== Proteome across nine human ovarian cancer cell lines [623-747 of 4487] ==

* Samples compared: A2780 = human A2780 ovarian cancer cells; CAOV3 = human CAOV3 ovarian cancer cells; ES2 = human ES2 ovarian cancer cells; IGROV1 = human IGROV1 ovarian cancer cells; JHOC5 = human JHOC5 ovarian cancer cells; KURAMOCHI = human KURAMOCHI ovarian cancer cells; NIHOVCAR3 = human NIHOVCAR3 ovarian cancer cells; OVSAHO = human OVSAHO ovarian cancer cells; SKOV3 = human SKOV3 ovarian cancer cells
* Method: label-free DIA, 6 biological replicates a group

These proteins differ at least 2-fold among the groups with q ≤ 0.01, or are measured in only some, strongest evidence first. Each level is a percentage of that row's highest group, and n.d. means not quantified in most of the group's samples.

symbol,name,A2780,CAOV3,ES2,IGROV1,JHOC5,KURAMOCHI,NIHOVCAR3,OVSAHO,SKOV3
ENAH,Protein enabled homolog,64,35,24,41,63,82,100,48,50
ERMP1,Endoplasmic reticulum metallopeptidase 1,28,48,21,86,n.d.,100,62,93,44
MAP7D1,MAP7 domain-containing protein 1,31,61,36,14,100,77,23,38,66
ESD,S-formylglutathione hydrolase,50,40,60,57,69,39,25,27,100
AHCY,Adenosylhomocysteinase,31,25,27,34,79,61,40,100,32
SCARB1,Scavenger receptor class B member 1,82,100,38,47,14,12,27,21,27
IMPDH2,Inosine-5'-monophosphate dehydrogenase 2,64,42,100,61,51,60,40,77,25
ROMO1,Reactive oxygen species modulator 1,49,17,23,27,47,19,54,100,16
HK1,Hexokinase-1,45,100,63,48,25,39,54,91,92
NIPSNAP1,Protein NipSnap homolog 1,53,61,16,52,30,100,83,87,36
NUMA1,Nuclear mitotic apparatus protein 1,67,93,71,79,25,98,100,85,70
CMAS,N-acylneuraminate cytidylyltransferase,35,42,87,17,100,30,73,53,29
PIP4K2A,Phosphatidylinositol 5-phosphate 4-kinase type-2 alpha,28,20,39,13,100,65,13,26,66
RAB3GAP2,Rab3 GTPase-activating protein non-catalytic subunit,92,65,74,20,76,100,86,98,61
MTHFD2,"Bifunctional methylenetetrahydrofolate dehydrogenase/cyclohydrolase, mitochondrial",79,100,43,39,23,56,77,53,28
ASPSCR1,Tether containing UBX domain for GLUT4,23,100,38,41,45,21,51,78,72
H1-4/H1-3/H1-2,Histone H1.4,79,21,54,100,39,44,71,91,48
CIRBP,Cold-inducible RNA-binding protein,70,40,76,100,22,59,41,60,71
SPATS2L,SPATS2-like protein,n.d.,18,61,21,71,100,30,16,67
HK2,Hexokinase-2,33,26,100,50,13,34,34,45,27
SKIC2,Superkiller complex protein 2,88,84,100,10,80,74,67,87,97
ABHD11,sn-1-specific diacylglycerol lipase ABHD11,9,62,6,31,7,24,12,100,33
THEM6,Protein THEM6,42,86,37,33,22,100,41,83,18
DNM1L,Dynamin-1-like protein,40,25,29,37,40,56,52,43,100
FH,"Fumarate hydratase, mitochondrial",44,49,25,28,43,38,42,100,34
SCD,Stearoyl-CoA desaturase,100,42,24,61,17,18,35,23,n.d.
ENO1,Alpha-enolase,47,25,67,65,59,100,98,82,89
CARS1,"Cysteine--tRNA ligase, cytoplasmic",100,44,41,36,25,50,93,90,32
LSR,Lipolysis-stimulated lipoprotein receptor,23,89,n.d.,34,33,24,100,41,n.d.
CSRP2,Cysteine and glycine-rich protein 2,16,57,20,55,54,100,53,33,42
RRM2,Ribonucleoside-diphosphate reductase subunit M2,25,45,87,100,62,19,69,34,58
SNX3,Sorting nexin-3,22,23,55,41,52,44,26,33,100
CD81,CD81 antigen,22,28,31,36,17,71,16,79,100
MXRA7,Matrix-remodeling-associated protein 7,9,9,22,22,15,100,26,44,17
CCDC6,Coiled-coil domain-containing protein 6,38,60,29,44,29,30,92,100,25
GSDME,Gasdermin-E,22,12,45,n.d.,100,n.d.,11,8,18
DECR1,"2,4-dienoyl-CoA reductase [(3E)-enoyl-CoA-producing], mitochondrial",34,55,45,88,25,100,45,73,63
USP5,Ubiquitin carboxyl-terminal hydrolase 5,36,100,35,41,41,48,43,37,25
P4HA2,Prolyl 4-hydroxylase subunit alpha-2,32,30,18,55,48,100,19,56,89
ADK,Adenosine kinase,26,60,100,26,50,30,44,43,59
LONP1,"Lon protease homolog, mitochondrial",100,64,29,65,25,47,46,54,88
SGSH,N-sulphoglucosamine sulphohydrolase,24,37,7,35,26,100,16,67,18
CAPN1,Calpain-1 catalytic subunit,28,100,26,37,52,66,88,51,57
PDHB,"Pyruvate dehydrogenase E1 component subunit beta, mitochondrial",46,63,21,50,22,100,33,83,42
PLCB3,"1-phosphatidylinositol 4,5-bisphosphate phosphodiesterase beta-3",70,100,78,85,51,66,77,22,98
ERGIC1,Endoplasmic reticulum-Golgi intermediate compartment protein 1,32,100,61,25,39,83,46,88,54
CTNND1,Catenin delta-1,26,81,36,53,54,100,100,60,76
RRP12,RRP12-like protein,45,43,82,63,50,27,75,100,25
MGST3,"Glutathione S-transferase 3, mitochondrial",13,19,18,19,47,100,35,70,74
PFKM,"ATP-dependent 6-phosphofructokinase, muscle type",100,43,61,72,19,20,66,63,19
MAL2,Protein MAL2,n.d.,100,n.d.,41,28,18,47,38,10
CTTN,Src substrate cortactin,27,46,100,26,47,56,27,36,42
PLOD1,"Procollagen-lysine,2-oxoglutarate 5-dioxygenase 1",97,26,30,100,26,91,32,46,53
SPART,Spartin,11,59,74,19,85,100,26,15,53
HINT1,Adenosine 5'-monophosphoramidase HINT1,21,47,37,32,36,29,19,100,45
CARMIL1,F-actin-uncapping protein LRRC16A,n.d.,48,11,76,82,100,19,14,30
PARK7,Parkinson disease protein 7,51,42,44,53,26,100,83,76,54
GPD2,"Glycerol-3-phosphate dehydrogenase, mitochondrial",37,52,38,26,42,100,56,44,27
SEPTIN9,Septin-9,39,100,26,52,91,78,47,65,79
ARMT1,Damage-control phosphatase ARMT1,23,39,47,100,41,53,20,5,62
C1orf52,UPF0690 protein C1orf52,64,72,80,67,86,32,100,25,10
QDPR,Dihydropteridine reductase,37,82,38,24,66,100,44,70,69
FLOT2,Flotillin-2,43,64,23,27,45,69,35,90,100
CDK5,Cyclin-dependent kinase 5,40,62,27,43,25,68,26,100,15
RCC2,Protein RCC2,100,55,26,97,68,72,73,51,60
MBNL1,Muscleblind-like protein 1,19,68,100,46,54,67,68,64,78
GLUD1/GLUD2,"Glutamate dehydrogenase 1, mitochondrial",38,44,26,73,30,75,46,100,37
UGP2,UTP--glucose-1-phosphate uridylyltransferase,45,100,44,26,37,88,64,66,77
TFAM,"Transcription factor A, mitochondrial",50,57,72,25,41,35,54,100,26
CASP7,Caspase-7,57,63,32,37,34,24,86,14,100
CRYZ,Quinone oxidoreductase,53,30,36,35,100,51,26,98,30
PYGL,"Glycogen phosphorylase, liver form",41,67,n.d.,100,24,37,n.d.,20,65
SCEL,Sciellin,27,100,34,29,81,17,36,10,25
P4HA1,Prolyl 4-hydroxylase subunit alpha-1,80,42,44,100,26,97,26,54,68
NAA15,"N-alpha-acetyltransferase 15, NatA auxiliary subunit",68,56,80,25,66,52,100,55,62
FTH1,Ferritin heavy chain,15,100,n.d.,24,43,14,17,42,20
CAPNS1,Calpain small subunit 1,16,40,33,29,64,100,39,27,60
PEBP1,Phosphatidylethanolamine-binding protein 1,59,100,67,92,45,69,26,89,97
CYRIB,CYFIP-related Rac1 interactor B,20,28,23,65,38,100,20,27,29
RECQL,ATP-dependent DNA helicase Q1,46,24,100,32,59,39,47,44,26
CAVIN2,Caveolae-associated protein 2,n.d.,n.d.,n.d.,33,4,54,n.d.,n.d.,100
IDI1,Isopentenyl-diphosphate Delta-isomerase 1,80,100,27,33,49,27,35,26,31
PEPD,Xaa-Pro dipeptidase,27,78,28,38,55,100,69,71,51
UBE2L3,Ubiquitin-conjugating enzyme E2 L3,40,100,29,39,44,33,44,27,44
MYBBP1A,Myb-binding protein 1A,55,39,100,75,43,44,58,95,27
MYO1E,Unconventional myosin-Ie,n.d.,16,44,23,66,21,21,8,100
FKBP5,Peptidyl-prolyl cis-trans isomerase FKBP5,100,14,22,18,11,41,16,7,9
MCM6,DNA replication licensing factor MCM6,99,87,59,100,66,54,60,27,30
SDCBP,Syntenin-1,19,100,78,26,62,94,n.d.,12,51
RAB5C,Ras-related protein Rab-5C,45,43,65,54,100,47,23,46,88
SCARB2,Lysosome membrane protein 2,54,97,21,45,33,100,25,59,45
CANX,Calnexin,29,69,26,32,48,50,36,100,37
TKFC,Triokinase/FMN cyclase,38,80,34,100,11,63,49,67,56
ZC3HAV1L,Zinc finger CCCH-type antiviral protein 1-like,100,22,25,79,45,44,39,n.d.,28
ALDH3A2,Aldehyde dehydrogenase family 3 member A2,35,100,18,36,25,57,60,40,49
RHOG,Rho-related GTP-binding protein RhoG,25,35,46,23,32,41,66,49,100
SMARCA5,SWI/SNF-related matrix-associated actin-dependent regulator of chromatin subfamily A member 5,55,40,41,65,34,49,100,48,27
HACD2,Very-long-chain (3R)-3-hydroxyacyl-CoA dehydratase 2,25,100,20,21,19,48,53,38,57
NMT1,Glycylpeptide N-tetradecanoyltransferase 1,52,79,46,52,88,42,46,27,100
ITPA,Inosine triphosphate pyrophosphatase,31,36,68,76,54,100,27,65,43
DDX18,ATP-dependent RNA helicase DDX18,55,42,63,55,100,27,47,56,40
ERO1A,ERO1-like protein alpha,100,55,45,59,88,27,48,30,48
LDHB,L-lactate dehydrogenase B chain,76,32,81,87,86,48,100,72,27
AASDHPPT,L-aminoadipate-semialdehyde dehydrogenase-phosphopantetheinyl transferase,89,24,59,91,100,74,44,55,77
UCK2,Uridine-cytidine kinase 2,90,32,99,52,100,26,70,46,29
PLAA,Phospholipase A-2-activating protein,67,78,79,48,39,75,100,76,27
SND1,Staphylococcal nuclease domain-containing protein 1,35,53,43,41,33,81,31,100,27
GFPT1,Glutamine--fructose-6-phosphate aminotransferase [isomerizing] 1,46,100,41,43,43,94,27,91,71
BYSL,Bystin,66,55,100,72,57,25,52,54,56
GTF2F2,General transcription factor IIF subunit 2,61,31,72,41,41,57,36,16,100
PSMG1,Proteasome assembly chaperone 1,52,23,47,28,31,21,47,37,100
NXN,Nucleoredoxin,35,30,26,32,22,100,39,41,26
CDH6,Cadherin-6,n.d.,3,n.d.,n.d.,14,100,80,24,10
JPT1,Jupiter microtubule associated homolog 1,49,43,41,56,100,27,98,36,97
STAU1,Double-stranded RNA-binding protein Staufen homolog 1,26,35,62,79,75,100,82,75,78
APOOL,MICOS complex subunit MIC27,37,92,14,14,81,43,100,72,27
AACS,Acetoacetyl-CoA synthetase,22,100,27,22,18,39,49,19,29
SEC62,Translocation protein SEC62,34,100,28,32,33,43,51,38,61
PNP,Purine nucleoside phosphorylase,36,52,65,100,58,50,91,28,46
MTAP,S-methyl-5'-thioadenosine phosphorylase,34,29,100,35,33,46,55,22,35
SCRN1,Secernin-1,38,100,75,32,44,54,53,41,28
RAB23,Ras-related protein Rab-23,50,82,48,53,22,39,49,14,100
PLEKHF1,Pleckstrin homology domain-containing family F member 1,12,32,7,22,33,10,100,n.d.,25
PITRM1,"Presequence protease, mitochondrial",22,55,55,34,63,100,22,74,61
FDPS,Farnesyl pyrophosphate synthase,100,30,37,54,52,28,63,43,31